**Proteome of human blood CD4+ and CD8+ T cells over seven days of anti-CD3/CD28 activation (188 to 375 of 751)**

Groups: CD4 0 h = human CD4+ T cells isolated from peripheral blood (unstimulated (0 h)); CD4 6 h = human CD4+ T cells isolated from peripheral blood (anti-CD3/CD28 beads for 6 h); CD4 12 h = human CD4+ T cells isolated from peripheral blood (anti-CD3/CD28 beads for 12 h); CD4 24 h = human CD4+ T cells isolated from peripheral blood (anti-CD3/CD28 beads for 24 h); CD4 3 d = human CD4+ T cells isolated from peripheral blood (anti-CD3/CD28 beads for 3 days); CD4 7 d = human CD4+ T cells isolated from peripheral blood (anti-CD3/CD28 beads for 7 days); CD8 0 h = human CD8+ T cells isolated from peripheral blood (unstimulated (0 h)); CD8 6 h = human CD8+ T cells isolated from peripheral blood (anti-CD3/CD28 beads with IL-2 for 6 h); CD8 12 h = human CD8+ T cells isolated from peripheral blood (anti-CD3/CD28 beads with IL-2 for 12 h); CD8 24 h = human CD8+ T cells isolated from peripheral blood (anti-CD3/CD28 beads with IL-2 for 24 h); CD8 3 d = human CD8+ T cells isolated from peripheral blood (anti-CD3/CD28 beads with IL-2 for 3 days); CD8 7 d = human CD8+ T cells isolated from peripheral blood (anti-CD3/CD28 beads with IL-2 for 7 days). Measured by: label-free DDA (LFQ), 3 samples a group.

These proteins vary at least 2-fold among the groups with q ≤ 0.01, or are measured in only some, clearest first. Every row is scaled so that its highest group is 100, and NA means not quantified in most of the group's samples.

| Gene | Name | CD4 0 h | CD4 6 h | CD4 12 h | CD4 24 h | CD4 3 d | CD4 7 d | CD8 0 h | CD8 6 h | CD8 12 h | CD8 24 h | CD8 3 d | CD8 7 d |
| --- | --- | --- | --- | --- | --- | --- | --- | --- | --- | --- | --- | --- | --- |
| JPT1 | Jupiter microtubule associated homolog 1 | 35 | 29 | 39 | 42 | 100 | 71 | 24 | 26 | 27 | 35 | 53 | 42 |
| RRAS2 | Ras-related protein R-Ras2 | 25 | 30 | 34 | 48 | 51 | 50 | 40 | 44 | 67 | 70 | 91 | 100 |
| EVL | Ena/VASP-like protein | 100 | 88 | 71 | 62 | 39 | 45 | 76 | 77 | 71 | 54 | 34 | 50 |
| STAT1 | Signal transducer and activator of transcription 1-alpha/beta | 36 | 40 | 44 | 52 | 57 | 100 | 29 | 31 | 41 | 60 | 56 | 65 |
| GSTM2 | Glutathione S-transferase Mu 2 | 84 | 60 | 100 | 28 | 11 | 43 | 64 | 76 | 44 | 45 | 22 | 33 |
| DARS1 | Aspartate--tRNA ligase, cytoplasmic | 35 | 36 | 40 | 46 | 70 | 100 | 36 | 36 | 34 | 46 | 73 | 98 |
| CCT2 | T-complex protein 1 subunit beta | 40 | 39 | 55 | 60 | 78 | 94 | 46 | 44 | 53 | 61 | 100 | 96 |
| GLIPR2 | Golgi-associated plant pathogenesis-related protein 1 | 100 | 87 | 69 | 67 | 35 | 27 | 81 | 79 | 82 | 51 | 30 | 26 |
| GSR | Glutathione reductase, mitochondrial | 90 | 86 | 76 | 63 | 43 | 31 | 100 | 83 | 95 | 61 | 51 | 35 |
| PRRC2C | Protein PRRC2C | 51 | 53 | 65 | 76 | 100 | 51 | 25 | 44 | 87 | 95 | 72 | 42 |
| PEPD | Xaa-Pro dipeptidase | 84 | 84 | 67 | 77 | 42 | 34 | 100 | 99 | 82 | 89 | 53 | 32 |
| PACS1 | Phosphofurin acidic cluster sorting protein 1 | 84 | 83 | 80 | 60 | 42 | 34 | 100 | 88 | 57 | 66 | 39 | 38 |
| NIPBL | Nipped-B-like protein | 100 | 77 | 79 | 77 | 65 | 25 | 71 | 98 | 91 | 100 | 51 | 36 |
| HSPA1B/HSPA1A | Heat shock 70 kDa protein 1B | 71 | 71 | 85 | 100 | 94 | 85 | 40 | 43 | 55 | 52 | 61 | 50 |
| YWHAB | 14-3-3 protein beta/alpha | 100 | 99 | 80 | 89 | 68 | 52 | 79 | 84 | 81 | 65 | 44 | 47 |
| MAT2A | S-adenosylmethionine synthase isoform type-2 | 33 | 61 | 75 | 91 | 100 | 60 | 26 | 58 | 72 | 95 | 89 | 53 |
| ZNF512 | Zinc finger protein 512 | 99 | 100 | 83 | 53 | 32 | 30 | 95 | 92 | 50 | 51 | 39 | 35 |
| PRKAR2A | cAMP-dependent protein kinase type II-alpha regulatory subunit | 86 | 90 | 77 | 60 | 37 | 35 | 100 | 82 | 82 | 68 | 42 | 39 |
| HSP90B1 | Endoplasmin | 38 | 45 | 52 | 65 | 70 | 100 | 46 | 52 | 59 | 66 | 75 | 91 |
| TALDO1 | Transaldolase | 97 | 100 | 84 | 80 | 54 | 44 | 70 | 83 | 71 | 64 | 39 | 36 |
| TUBA1B/TUBA8 | Tubulin alpha-1B chain | 27 | 27 | 31 | 31 | 52 | 100 | 30 | 27 | 27 | 35 | 61 | 78 |
| H1-2 | Histone H1.2 | 91 | 83 | 95 | 53 | 39 | 19 | 70 | 65 | 100 | 70 | 32 | 23 |
| BCAP31 | B-cell receptor-associated protein 31 | 99 | 100 | 68 | 90 | 72 | 36 | 54 | 75 | 95 | 78 | 36 | 27 |
| MYO1F | Unconventional myosin-If | 54 | 50 | 47 | 42 | 17 | 29 | 100 | 73 | 67 | 57 | 26 | 41 |
| KIF2A | Kinesin-like protein KIF2A | 23 | 23 | 29 | 30 | 63 | 100 | 32 | 34 | 32 | 36 | 68 | 73 |
| ATP6V1H | V-type proton ATPase subunit H | 100 | 39 | 44 | 32 | 18 | 18 | 68 | 55 | 54 | 26 | 26 | 24 |
| GLOD4 | Glyoxalase domain-containing protein 4 | 94 | 100 | 87 | 67 | 42 | 35 | 87 | 79 | 76 | 65 | 50 | 37 |
| PRMT5 | Protein arginine N-methyltransferase 5 | 39 | 49 | 66 | 74 | 91 | 91 | 34 | 49 | 54 | 78 | 88 | 100 |
| HSPA8 | Heat shock cognate 71 kDa protein | 40 | 46 | 59 | 78 | 99 | 85 | 39 | 45 | 58 | 86 | 100 | 76 |
| CCT4 | T-complex protein 1 subunit delta | 41 | 47 | 55 | 69 | 88 | 90 | 47 | 44 | 51 | 65 | 100 | 99 |
| ADD1 | Alpha-adducin | 96 | 100 | 71 | 61 | 40 | 39 | 99 | 73 | 71 | 44 | 31 | 33 |
| NFKB2 | Nuclear factor NF-kappa-B p100 subunit | 40 | 47 | 73 | 86 | 96 | 94 | 37 | 42 | 72 | 71 | 90 | 100 |
| NUP188 | Nucleoporin NUP188 | 48 | 46 | 66 | 90 | 59 | 30 | 49 | 54 | 100 | 97 | 36 | 24 |
| COTL1 | Coactosin-like protein | 100 | 99 | 65 | 53 | 38 | 52 | 95 | 85 | 60 | 51 | 44 | 81 |
| ARHGAP9 | Rho GTPase-activating protein 9 | 100 | 92 | 71 | 61 | 30 | 31 | 81 | 98 | 84 | 75 | 37 | 35 |
| ADGRE5 | Adhesion G protein-coupled receptor E5 | 37 | 47 | 45 | 61 | 37 | 69 | 35 | 71 | 79 | 81 | 74 | 100 |
| PPP1R12C | Protein phosphatase 1 regulatory subunit 12C | 68 | 92 | 72 | 63 | 71 | 22 | 58 | 58 | 100 | 54 | 41 | 21 |
| PYCARD | Apoptosis-associated speck-like protein containing a CARD | 78 | 75 | 65 | 54 | 35 | 62 | 96 | 84 | 100 | 58 | 25 | 40 |
| ETF1 | Eukaryotic peptide chain release factor subunit 1 | 30 | 46 | 59 | 83 | 90 | 98 | 37 | 45 | 55 | 81 | 100 | 97 |
| EEF1A1/EEF1A1P5 | Elongation factor 1-alpha 1 | 49 | 50 | 74 | 95 | 85 | 100 | 44 | 51 | 74 | 97 | 95 | 84 |
| VDAC1 | Non-selective voltage-gated ion channel VDAC1 | 37 | 39 | 42 | 47 | 58 | 100 | 38 | 40 | 36 | 45 | 73 | 90 |
| THBS1 | Thrombospondin-1 | 69 | 67 | 53 | 34 | 16 | 13 | 100 | 38 | 30 | 36 | 21 | 23 |
| ANXA6 | Annexin A6 | 100 | 96 | 86 | 66 | 38 | 51 | 96 | 91 | 76 | 65 | 50 | 52 |
| ADRM1 | Proteasomal ubiquitin receptor ADRM1 | 100 | 71 | 61 | 53 | 39 | 34 | 99 | 62 | 79 | 49 | 26 | 23 |
| PDCL3 | Phosducin-like protein 3 | 23 | 37 | 50 | 59 | 100 | 63 | 18 | 31 | 45 | 45 | 73 | 55 |
| ADA | Adenosine deaminase | 100 | 100 | 75 | 67 | 38 | 44 | 86 | 86 | 89 | 54 | 35 | 50 |
| GRPEL1 | GrpE protein homolog 1, mitochondrial | 37 | 41 | 56 | 77 | 95 | 100 | 36 | 40 | 64 | 70 | 80 | 85 |
| SERPINB1 | Leukocyte elastase inhibitor | 100 | 96 | 72 | 67 | 54 | 65 | 99 | 100 | 79 | 78 | 38 | 40 |
| SUGT1 | Protein SGT1 homolog | 42 | 41 | 45 | 58 | 100 | 83 | 31 | 41 | 49 | 60 | 71 | 65 |
| MGMT | Methylated-DNA--protein-cysteine methyltransferase | 91 | 100 | 54 | 62 | 43 | 34 | 98 | 93 | 83 | 74 | 42 | 31 |
| RGS10 | Regulator of G-protein signaling 10 | 100 | 97 | 79 | 70 | 52 | 34 | 78 | 85 | 85 | 81 | 52 | 37 |
| PGK1 | Phosphoglycerate kinase 1 | 46 | 48 | 43 | 45 | 65 | 100 | 39 | 43 | 40 | 43 | 61 | 90 |
| CYB5R1 | NADH-cytochrome b5 reductase 1 | 100 | 66 | 90 | 56 | 28 | 30 | 65 | 70 | 70 | 64 | 27 | 24 |
| COX7A2 | Cytochrome c oxidase subunit 7A2, mitochondrial | 84 | 90 | 75 | 64 | 32 | 42 | 100 | 90 | 65 | 63 | 31 | 33 |
| TBL3 | Transducin beta-like protein 3 | 29 | 37 | 54 | 73 | 81 | 69 | 31 | 49 | 64 | 78 | 100 | 82 |
| SERBP1 | SERPINE1 mRNA-binding protein 1 | 39 | 48 | 64 | 69 | 100 | 70 | 42 | 47 | 59 | 69 | 89 | 65 |
| G3BP1 | Ras GTPase-activating protein-binding protein 1 | 29 | 45 | 88 | 99 | 87 | 74 | 40 | 47 | 84 | 100 | 91 | 60 |
| EIF1AY | Eukaryotic translation initiation factor 1A, Y-chromosomal | 97 | 90 | 90 | 96 | 69 | 29 | 73 | 80 | 87 | 100 | 68 | 29 |
| YWHAZ | 14-3-3 protein zeta/delta | 98 | 100 | 84 | 76 | 54 | 47 | 89 | 93 | 97 | 66 | 44 | 41 |
| CD47 | Leukocyte surface antigen CD47 | 100 | 77 | 73 | 88 | 63 | 52 | 75 | 71 | 53 | 57 | 44 | 34 |
| CCT7 | T-complex protein 1 subunit eta | 51 | 50 | 61 | 71 | 90 | 100 | 49 | 53 | 62 | 74 | 96 | 98 |
| CD44 | CD44 antigen | 54 | 71 | 99 | 100 | 59 | 41 | 39 | 55 | 81 | 76 | 54 | 55 |
| EIF4B | Eukaryotic translation initiation factor 4B | 58 | 51 | 63 | 83 | 100 | 37 | 39 | 46 | 67 | 98 | 68 | 37 |
| EPB41 | Protein 4.1 | 97 | 100 | 89 | 72 | 54 | 38 | 70 | 80 | 84 | 62 | 47 | 42 |
| RBM3 | RNA-binding protein 3 | 98 | 36 | 100 | 54 | 36 | 36 | 93 | 72 | 85 | 83 | 21 | 24 |
| TSTD1 | Thiosulfate:glutathione sulfurtransferase | 100 | 98 | 72 | 65 | 61 | 34 | 80 | 87 | 81 | 64 | 40 | 32 |
| PSMC1 | 26S proteasome regulatory subunit 4 | 30 | 42 | 36 | 39 | 56 | 82 | 54 | 42 | 35 | 46 | 77 | 100 |
| EPS15L1 | Epidermal growth factor receptor substrate 15-like 1 | 79 | 93 | 69 | 55 | 44 | 28 | 80 | 100 | 87 | 77 | 29 | 33 |
| EEF1E1 | Eukaryotic translation elongation factor 1 epsilon-1 | 45 | 41 | 62 | 66 | 94 | 85 | 35 | 55 | 52 | 62 | 100 | 92 |
| GRAP2 | GRB2-related adapter protein 2 | 80 | 78 | 63 | 55 | 39 | 45 | 95 | 95 | 100 | 73 | 42 | 48 |
| GBP2 | Guanylate-binding protein 2 | 34 | 53 | 92 | 100 | 95 | 66 | 36 | 45 | 93 | 96 | 77 | 51 |
| ABLIM1 | Actin-binding LIM protein 1 | 100 | 80 | 68 | 67 | 60 | 46 | 73 | 71 | 83 | 50 | 34 | 29 |
| ARHGAP25 | Rho GTPase-activating protein 25 | 97 | 87 | 73 | 65 | 55 | 57 | 82 | 85 | 100 | 78 | 48 | 36 |
| BTF3 | Transcription factor BTF3 | 22 | 32 | 51 | 48 | 66 | 86 | 31 | 36 | 59 | 65 | 100 | 72 |
| LAMP1 | Lysosome-associated membrane glycoprotein 1 | 61 | 50 | 45 | 45 | 33 | 33 | 100 | 88 | 97 | 81 | 42 | 38 |
| HSPA4 | Heat shock 70 kDa protein 4 | 39 | 44 | 48 | 63 | 94 | 89 | 38 | 42 | 48 | 61 | 94 | 100 |
| H4C1 | Histone H4 | 100 | 78 | 83 | 64 | 36 | 41 | 99 | 87 | 74 | 69 | 43 | 38 |
| MEN1 | Menin | 83 | 88 | 73 | 70 | 59 | 34 | 67 | 73 | 100 | 63 | 41 | 24 |
| PIK3R1 | Phosphatidylinositol 3-kinase regulatory subunit alpha | 100 | 87 | 66 | 61 | 42 | 43 | 86 | 91 | 96 | 68 | 42 | 45 |
| SH3BP1 | SH3 domain-binding protein 1 | 89 | 85 | 70 | 61 | 47 | 44 | 100 | 95 | 86 | 70 | 55 | 58 |
| SH2D1A | SH2 domain-containing protein 1A | 86 | 75 | 65 | 46 | 25 | 54 | 100 | 80 | 79 | 55 | 37 | 73 |
| ATP2A3 | Sarcoplasmic/endoplasmic reticulum calcium ATPase 3 | 100 | 94 | 82 | 63 | 40 | 54 | 99 | 92 | 76 | 62 | 47 | 48 |
| EIF4H | Eukaryotic translation initiation factor 4H | 27 | 33 | 38 | 48 | 100 | 63 | 28 | 30 | 42 | 36 | 59 | 49 |
| CKAP5 | Cytoskeleton-associated protein 5 | 50 | 37 | 40 | 51 | 86 | 95 | 47 | 41 | 63 | 43 | 100 | 69 |
| MVP | Major vault protein | 91 | 100 | 90 | 93 | 95 | 94 | 70 | 74 | 71 | 60 | 44 | 39 |
| PURA | Transcriptional activator protein Pur-alpha | 54 | 93 | 70 | 52 | 37 | 31 | 100 | 78 | 70 | 52 | 30 | 38 |
| NOLC1 | Nucleolar and coiled-body phosphoprotein 1 | 28 | 26 | 51 | 59 | 59 | 55 | 29 | 26 | 59 | 67 | 100 | 47 |
| CLPTM1 | Putative lipid scramblase CLPTM1 | 46 | 54 | 79 | 83 | 36 | 24 | 53 | 60 | 100 | 91 | 18 | 42 |
| FXR1 | RNA-binding protein FXR1 | 28 | 30 | 32 | 53 | 100 | 82 | 31 | 29 | 40 | 40 | 78 | 60 |
| CPT1A | Carnitine O-palmitoyltransferase 1, liver isoform | 83 | 67 | 48 | 50 | 40 | 34 | 82 | 82 | 100 | 57 | 37 | 36 |
| PNO1 | RNA-binding protein PNO1 | 34 | 44 | 74 | 100 | 93 | 36 | 33 | 40 | 91 | 75 | 58 | 35 |
| VBP1 | Prefoldin subunit 3 | 43 | 41 | 39 | 56 | 99 | 100 | 26 | 39 | 30 | 59 | 76 | 93 |
| APRT | Adenine phosphoribosyltransferase | 97 | 100 | 95 | 82 | 61 | 51 | 89 | 80 | 73 | 70 | 56 | 46 |
| HSP90AA1 | Heat shock protein HSP 90-alpha | 37 | 34 | 47 | 58 | 88 | 100 | 42 | 42 | 45 | 69 | 83 | 81 |
| SLC25A12 | Electrogenic aspartate/glutamate antiporter SLC25A12, mitochondrial | 97 | 93 | 79 | 72 | 58 | 45 | 100 | 96 | 87 | 81 | 49 | 41 |
| ANKRD44 | Serine/threonine-protein phosphatase 6 regulatory ankyrin repeat subunit B | 97 | 100 | 80 | 73 | 44 | 60 | 89 | 98 | 87 | 77 | 55 | 59 |
| BTAF1 | TATA-binding protein-associated factor 172 | 30 | 23 | 38 | 100 | 66 | 53 | 36 | 22 | 88 | 99 | 89 | 56 |
| GOLGA3 | Golgin subfamily A member 3 | 62 | 57 | 50 | 50 | 39 | 28 | 51 | 57 | 100 | 72 | 34 | 34 |
| CMAS | N-acylneuraminate cytidylyltransferase | 94 | 100 | 71 | 59 | 34 | 45 | 82 | 71 | 48 | 55 | 35 | 31 |
| MYO18A | Unconventional myosin-XVIIIa | 100 | 98 | 92 | 73 | 58 | 46 | 75 | 83 | 75 | 47 | 39 | 37 |
| C1QBP | Complement component 1 Q subcomponent-binding protein, mitochondrial | 34 | 41 | 45 | 48 | 69 | 84 | 39 | 43 | 43 | 44 | 71 | 100 |
| LSM8 | U6 snRNA-associated Sm-like protein LSm8 | 100 | 77 | 67 | 64 | 35 | 52 | 93 | 78 | 77 | 60 | 50 | 43 |
| EML3 | Echinoderm microtubule-associated protein-like 3 | 100 | 76 | 68 | 65 | 57 | 29 | 60 | 68 | 71 | 57 | 36 | 35 |
| MTPN | Myotrophin | 100 | 86 | 71 | 71 | 61 | 36 | 88 | 74 | 56 | 60 | 47 | 35 |
| EFHD2 | EF-hand domain-containing protein D2 | 60 | 50 | 47 | 45 | 31 | 41 | 83 | 100 | 89 | 67 | 42 | 39 |
| H3-3A/H3-4/H3C1/… | Histone H3.3 | 80 | 72 | 55 | 48 | 28 | 33 | 100 | 75 | 60 | 54 | 28 | 36 |
| SEPTIN1 | Septin-1 | 100 | 96 | 82 | 65 | 41 | 49 | 96 | 85 | 87 | 72 | 44 | 56 |
| ATP1A1 | Sodium/potassium-transporting ATPase subunit alpha-1 | 55 | 62 | 69 | 83 | 100 | 90 | 47 | 48 | 58 | 71 | 83 | 89 |
| NDRG1 | Protein NDRG1 | 91 | 65 | 65 | 50 | 67 | 100 | 51 | 45 | 46 | 35 | 41 | 44 |
| NSFL1C | NSFL1 cofactor p47 | 82 | 92 | 78 | 100 | 85 | 48 | 62 | 67 | 65 | 68 | 49 | 36 |
| APOBEC3G | DNA dC->dU-editing enzyme APOBEC-3G | 15 | 15 | 28 | 24 | 23 | 38 | 12 | 21 | 27 | 36 | 58 | 100 |
| EIF4A1 | Eukaryotic initiation factor 4A-I | 38 | 45 | 78 | 94 | 90 | 90 | 45 | 52 | 68 | 92 | 100 | 84 |
| ERGIC1 | Endoplasmic reticulum-Golgi intermediate compartment protein 1 | 74 | 71 | 57 | 58 | 29 | 47 | 88 | 100 | 87 | 83 | 49 | 64 |
| VPS13C | Intermembrane lipid transfer protein VPS13C | 100 | 100 | 83 | 61 | 31 | 37 | 82 | 91 | 81 | 56 | 38 | 44 |
| CD3D | T-cell surface glycoprotein CD3 delta chain | 100 | 89 | 64 | 69 | 37 | 45 | 72 | 63 | 53 | 69 | 48 | 40 |
| MYO9B | Unconventional myosin-IXb | 86 | 33 | 40 | 47 | 31 | 56 | 100 | 56 | 70 | 49 | 39 | 67 |
| ZAP70 | Tyrosine-protein kinase ZAP-70 | 87 | 73 | 66 | 57 | 47 | 47 | 100 | 85 | 74 | 62 | 58 | 60 |
| HCLS1 | Hematopoietic lineage cell-specific protein | 98 | 98 | 87 | 81 | 80 | 49 | 99 | 86 | 100 | 74 | 53 | 43 |
| CAPNS1 | Calpain small subunit 1 | 100 | 92 | 86 | 71 | 42 | 50 | 91 | 85 | 87 | 63 | 42 | 44 |
| LBR | Delta(14)-sterol reductase LBR | 88 | 80 | 68 | 58 | 40 | 65 | 100 | 92 | 84 | 76 | 53 | 58 |
| EPRS1 | Bifunctional glutamate/proline--tRNA ligase | 44 | 53 | 61 | 77 | 100 | 81 | 42 | 49 | 68 | 79 | 85 | 80 |
| PPP1R14B | Protein phosphatase 1 regulatory subunit 14B | 33 | 31 | 48 | 79 | 94 | 68 | 29 | 27 | 40 | 69 | 100 | 92 |
| FAM107B | Protein FAM107B | 87 | 100 | 79 | 65 | 57 | 55 | 78 | 72 | 72 | 62 | 34 | 40 |
| RBBP7 | Histone-binding protein RBBP7 | 34 | 35 | 51 | 42 | 79 | 98 | 52 | 47 | 45 | 54 | 95 | 100 |
| RCSD1 | CapZ-interacting protein | 97 | 52 | 38 | 35 | 34 | 45 | 100 | 50 | 62 | 39 | 32 | 58 |
| HEBP2 | Heme-binding protein 2 | 88 | 100 | 64 | 66 | 41 | 31 | 56 | 59 | 47 | 42 | 31 | 28 |
| HSD17B8 | (3R)-3-hydroxyacyl-CoA dehydrogenase | 89 | 98 | 77 | 50 | 35 | 39 | 100 | 90 | 85 | 54 | 48 | 38 |
| CD247 | T-cell surface glycoprotein CD3 zeta chain | 100 | 78 | 57 | 49 | 44 | 46 | 67 | 54 | 37 | 37 | 45 | 47 |
| NDUFA7 | NADH dehydrogenase [ubiquinone] 1 alpha subcomplex subunit 7 | 89 | 100 | 75 | 85 | 67 | 36 | 73 | 96 | 100 | 76 | 56 | 35 |
| GSPT1 | Eukaryotic peptide chain release factor GTP-binding subunit ERF3A | 44 | 46 | 56 | 64 | 66 | 100 | 31 | 41 | 69 | 62 | 80 | 91 |
| PLEC | Plectin | 100 | 99 | 91 | 80 | 70 | 52 | 53 | 58 | 54 | 48 | 52 | 44 |
| NAA15 | N-alpha-acetyltransferase 15, NatA auxiliary subunit | 49 | 53 | 62 | 81 | 87 | 90 | 45 | 53 | 54 | 69 | 100 | 96 |
| ATAD3A | ATPase family AAA domain-containing protein 3A | 41 | 49 | 55 | 65 | 75 | 72 | 43 | 49 | 60 | 72 | 100 | 93 |
| TPM4 | Tropomyosin alpha-4 chain | 62 | 52 | 45 | 44 | 72 | 100 | 43 | 46 | 44 | 35 | 45 | 50 |
| NOSIP | Nitric oxide synthase-interacting protein | 100 | 74 | 84 | 82 | 68 | 42 | 64 | 64 | 61 | 61 | 43 | 36 |
| HSD17B4 | Peroxisomal multifunctional enzyme type 2 | 41 | 36 | 42 | 38 | 58 | 89 | 42 | 46 | 54 | 55 | 80 | 100 |
| NADK2 | NAD kinase 2, mitochondrial | 77 | 84 | 66 | 57 | 36 | 28 | 76 | 100 | 62 | 68 | 45 | 38 |
| SERPINB9 | Serpin B9 | 74 | 81 | 74 | 67 | 40 | 36 | 95 | 100 | 71 | 68 | 44 | 85 |
| YARS1 | Tyrosine--tRNA ligase, cytoplasmic | 44 | 55 | 55 | 71 | 83 | 91 | 46 | 58 | 73 | 76 | 80 | 100 |
| SNX18 | Sorting nexin-18 | 73 | 66 | 53 | 43 | 25 | 30 | 74 | 68 | 100 | 54 | 37 | 33 |
| HADH | Hydroxyacyl-coenzyme A dehydrogenase, mitochondrial | 59 | 23 | 49 | 23 | 18 | 98 | 86 | 50 | 32 | 38 | 73 | 100 |
| NEK9 | Serine/threonine-protein kinase Nek9 | 72 | 100 | 75 | 64 | 40 | 45 | 66 | 80 | 83 | 74 | 39 | 60 |
| ENO1 | Alpha-enolase | 37 | 36 | 45 | 50 | 74 | 100 | 37 | 36 | 36 | 57 | 82 | 82 |
| CAP1 | Adenylyl cyclase-associated protein 1 | 98 | 99 | 80 | 73 | 49 | 58 | 98 | 100 | 89 | 67 | 50 | 52 |
| INPP5D | Phosphatidylinositol 3,4,5-trisphosphate 5-phosphatase 1 | 99 | 97 | 84 | 65 | 56 | 62 | 98 | 100 | 84 | 72 | 37 | 44 |
| NHERF1 | Na(+)/H(+) exchange regulatory cofactor NHE-RF1 | 97 | 86 | 72 | 65 | 66 | 46 | 100 | 100 | 97 | 67 | 49 | 43 |
| EHD1 | EH domain-containing protein 1 | 89 | 85 | 76 | 58 | 46 | 44 | 100 | 98 | 73 | 69 | 47 | 46 |
| EEF1B2 | Elongation factor 1-beta | 36 | 51 | 60 | 66 | 100 | 85 | 41 | 47 | 58 | 55 | 82 | 77 |
| JPT2 | Jupiter microtubule associated homolog 2 | 46 | 43 | 41 | 47 | 100 | 38 | 30 | 44 | 31 | 46 | 75 | 43 |
| GMFG | Glia maturation factor gamma | 100 | 95 | 73 | 66 | 58 | 78 | 76 | 70 | 66 | 43 | 44 | 58 |
| EEF1D | Elongation factor 1-delta | 57 | 58 | 64 | 86 | 100 | 74 | 46 | 54 | 66 | 84 | 97 | 70 |
| KPNB1 | Importin subunit beta-1 | 43 | 47 | 49 | 50 | 71 | 100 | 51 | 50 | 48 | 59 | 85 | 97 |
| RSL1D1 | Ribosomal L1 domain-containing protein 1 | 45 | 47 | 61 | 74 | 100 | 77 | 54 | 56 | 64 | 77 | 97 | 83 |
| H2AC14/H2AC12/H2AJ/… | Histone H2A type 1-J | 100 | 67 | 80 | 55 | 41 | 22 | 92 | 63 | 75 | 61 | 47 | 25 |
| H2AZ2/H2AZ1 | Histone H2A.V | 100 | 94 | 67 | 69 | 33 | 29 | 92 | 92 | 40 | 75 | 42 | 27 |
| B2M | Beta-2-microglobulin | 47 | 49 | 53 | 71 | 36 | 33 | 42 | 54 | 100 | 90 | 34 | 29 |
| VCL | Vinculin | 100 | 83 | 70 | 71 | 42 | 35 | 87 | 85 | 82 | 66 | 42 | 46 |
| DDX47 | Probable ATP-dependent RNA helicase DDX47 | 45 | 45 | 55 | 71 | 95 | 60 | 37 | 41 | 52 | 68 | 100 | 63 |
| STRN | Striatin | 77 | 98 | 97 | 66 | 53 | 42 | 100 | 89 | 78 | 65 | 48 | 38 |
| RPL8 | Large ribosomal subunit protein uL2 | 100 | 90 | 56 | 85 | 74 | 28 | 68 | 84 | 79 | 59 | 54 | 30 |
| SLIRP | SRA stem-loop-interacting RNA-binding protein, mitochondrial | 48 | 40 | 50 | 78 | 77 | 64 | 36 | 47 | 48 | 75 | 100 | 73 |
| PTK2B | Protein-tyrosine kinase 2-beta | 82 | 78 | 67 | 60 | 40 | 39 | 100 | 95 | 84 | 53 | 43 | 54 |
| TRBC2/TRBC1 | T cell receptor beta constant 2 | 97 | 100 | 81 | 62 | 40 | 64 | 74 | 77 | 44 | 58 | 42 | 71 |
| PGAM5 | Serine/threonine-protein phosphatase PGAM5, mitochondrial | 30 | 23 | 38 | 47 | 76 | 85 | 37 | 31 | 35 | 38 | 58 | 100 |
| P4HB | Protein disulfide-isomerase | 47 | 49 | 47 | 51 | 73 | 100 | 48 | 52 | 56 | 55 | 69 | 75 |
| LYAR | Cell growth-regulating nucleolar protein | 39 | 48 | 45 | 63 | 98 | 88 | 53 | 75 | 77 | 77 | 100 | 97 |
| ARPC1B | Actin-related protein 2/3 complex subunit 1B | 97 | 86 | 83 | 81 | 48 | 57 | 93 | 100 | 86 | 70 | 49 | 50 |
| APEX1 | DNA repair nuclease/redox regulator APEX1 | 96 | 86 | 84 | 74 | 56 | 45 | 100 | 93 | 80 | 74 | 46 | 45 |
| EIF2A | Eukaryotic translation initiation factor 2A | 44 | 43 | 50 | 67 | 100 | 65 | 37 | 40 | 59 | 74 | 86 | 60 |
| SUB1 | Activated RNA polymerase II transcriptional coactivator p15 | 90 | 100 | 96 | 95 | 66 | 65 | 85 | 91 | 81 | 67 | 57 | 44 |
| SUPT6H | Transcription elongation factor SPT6 | 42 | 58 | 70 | 97 | 100 | 77 | 34 | 58 | 73 | 80 | 79 | 66 |
| PDCD11 | Protein RRP5 homolog | 42 | 40 | 49 | 77 | 79 | 56 | 34 | 38 | 58 | 87 | 100 | 68 |
| STIP1 | Stress-induced-phosphoprotein 1 | 49 | 50 | 56 | 71 | 95 | 100 | 51 | 51 | 59 | 68 | 94 | 89 |
| EIF6 | Eukaryotic translation initiation factor 6 | 43 | 52 | 64 | 81 | 94 | 98 | 52 | 55 | 63 | 88 | 100 | 91 |
| DDX5 | Probable ATP-dependent RNA helicase DDX5 | 40 | 61 | 82 | 100 | 75 | 46 | 42 | 54 | 75 | 93 | 73 | 50 |
| LONP1 | Lon protease homolog, mitochondrial | 31 | 41 | 44 | 45 | 76 | 100 | 35 | 36 | 35 | 46 | 81 | 89 |
| LANCL1 | Glutathione S-transferase LANCL1 | 93 | 100 | 74 | 65 | 37 | 44 | 89 | 87 | 61 | 64 | 41 | 43 |
| SRPRB | Signal recognition particle receptor subunit beta | 44 | 48 | 73 | 93 | 100 | 96 | 39 | 54 | 64 | 100 | 92 | 84 |
| EIF1/EIF1B | Eukaryotic translation initiation factor 1 | 40 | 91 | 100 | 88 | 48 | 26 | 51 | 71 | 82 | 80 | 36 | 27 |
| UBA5 | Ubiquitin-like modifier-activating enzyme 5 | 40 | 43 | 56 | 55 | 76 | 81 | 31 | 47 | 42 | 44 | 79 | 100 |
| RBX1 | E3 ubiquitin-protein ligase RBX1 | 48 | 44 | 45 | 47 | 82 | 100 | 46 | 35 | 59 | 53 | 69 | 96 |
| PSMC5 | 26S proteasome regulatory subunit 8 | 50 | 53 | 55 | 70 | 84 | 98 | 49 | 45 | 48 | 72 | 98 | 100 |
| RPS17 | Small ribosomal subunit protein eS17 | 36 | 58 | 68 | 64 | 69 | 92 | 50 | 51 | 52 | 46 | 100 | 88 |
| ITGAL | Integrin alpha-L | 64 | 73 | 58 | 47 | 36 | 81 | 97 | 79 | 72 | 47 | 49 | 100 |
| NOL6 | Nucleolar protein 6 | 40 | 51 | 48 | 60 | 83 | 52 | 41 | 57 | 83 | 98 | 100 | 89 |
| PEBP1 | Phosphatidylethanolamine-binding protein 1 | 98 | 100 | 83 | 70 | 40 | 38 | 90 | 79 | 57 | 57 | 37 | 33 |
| MAPK1 | Mitogen-activated protein kinase 1 | 100 | 78 | 81 | 76 | 55 | 46 | 80 | 86 | 96 | 80 | 50 | 41 |
| ARPC5 | Actin-related protein 2/3 complex subunit 5 | 97 | 100 | 80 | 69 | 57 | 56 | 92 | 85 | 83 | 64 | 46 | 51 |